Phosphatidylcholine species in human foreskin fibroblasts during a 120-hour HCMV infection time course

Confluent human foreskin fibroblasts were serum-starved and then either mock-infected or infected with the human cytomegalovirus (HCMV) strain TB40/E-GFP at a multiplicity of 3. Lipids were extracted at 4 to 120 hours after infection, normalized to cell number, and phosphatidylcholine (PC) species were measured by reversed-phase LC-MS/MS in positive mode. HCMV's lytic cycle proceeds through immediate-early, early and late gene expression, and viral DNA synthesis begins roughly between 24 and 48 hours after infection. Most cellular PC is made by the de novo (Kennedy) pathway from choline and diacylglycerol.

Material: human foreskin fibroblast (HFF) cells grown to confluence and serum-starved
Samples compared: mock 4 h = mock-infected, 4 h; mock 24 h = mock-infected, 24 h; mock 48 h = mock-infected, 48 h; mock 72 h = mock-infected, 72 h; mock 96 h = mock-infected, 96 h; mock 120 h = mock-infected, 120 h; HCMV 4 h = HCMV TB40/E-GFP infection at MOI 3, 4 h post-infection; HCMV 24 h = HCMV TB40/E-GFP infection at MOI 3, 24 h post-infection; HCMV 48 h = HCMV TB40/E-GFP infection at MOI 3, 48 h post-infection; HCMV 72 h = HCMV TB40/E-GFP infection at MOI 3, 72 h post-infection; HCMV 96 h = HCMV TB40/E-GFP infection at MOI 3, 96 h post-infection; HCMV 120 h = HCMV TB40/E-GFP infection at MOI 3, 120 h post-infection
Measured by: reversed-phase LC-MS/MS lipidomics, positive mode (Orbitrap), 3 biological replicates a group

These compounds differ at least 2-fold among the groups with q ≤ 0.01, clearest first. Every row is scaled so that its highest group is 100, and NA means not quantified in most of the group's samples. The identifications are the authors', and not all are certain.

name,mock 4 h,mock 24 h,mock 48 h,mock 72 h,mock 96 h,mock 120 h,HCMV 4 h,HCMV 24 h,HCMV 48 h,HCMV 72 h,HCMV 96 h,HCMV 120 h
PC 48:2,<1,<1,<1,<1,<1,<1,<1,<1,12,56,73,100
PC 46:1,<1,<1,<1,<1,<1,<1,<1,<1,7,45,57,100
PC 44:0,2,2,2,2,2,2,2,2,12,47,76,100
PC 46:2,2,2,2,2,2,3,2,1,23,47,61,100
PC 48:4,3,2,2,3,4,3,3,2,33,70,73,100
PC 28:1,4,4,5,5,7,10,4,3,6,12,33,100
PC 44:1,4,5,5,4,5,6,5,4,24,64,69,100
PC 30:2,6,6,6,8,9,12,6,6,9,20,29,100
PC 48:5,3,3,5,2,3,5,5,3,27,52,72,100
PC 46:3,5,5,7,5,6,7,5,5,23,54,59,100
PC 44:2,10,11,11,11,11,14,10,8,29,69,74,100
PC 48:1,3,4,3,4,4,4,3,3,7,77,87,100
PC 48:7,7,8,9,8,6,9,10,6,30,59,57,100
PC 30:1,16,13,13,14,15,19,17,12,19,38,51,100
PC 46:4,11,12,11,9,8,13,10,8,32,65,72,100
PC 42:0,11,10,11,6,8,11,12,11,54,83,71,100
PC 50:7,3,4,7,4,4,3,3,3,30,85,71,100
PC 42:1,17,19,19,17,18,23,18,16,46,70,67,100
PC 46:5,15,15,15,14,14,16,15,12,31,59,59,100
PC 48:6,11,8,10,7,5,10,11,10,30,89,47,100
PC 34:4,30,27,19,20,19,24,34,27,25,41,51,100
PC 36:6,21,23,16,15,16,21,25,23,22,29,31,100
PC 34:0,85,86,79,67,63,76,100,72,62,63,34,62

Most of these PCs carry very long total acyl chains (44 to 50 carbons). They stay low in mock-infected cells at every time point, begin to rise in infected cells at 48 hours and peak at 120 hours, which fits increased synthesis of very-long-chain fatty acids in infected cells. PC 34:0 is the exception: it is highest in infected cells at 4 hours and lowest at 96 hours. Names give only total carbons and double bonds, so the individual acyl chains are not resolved.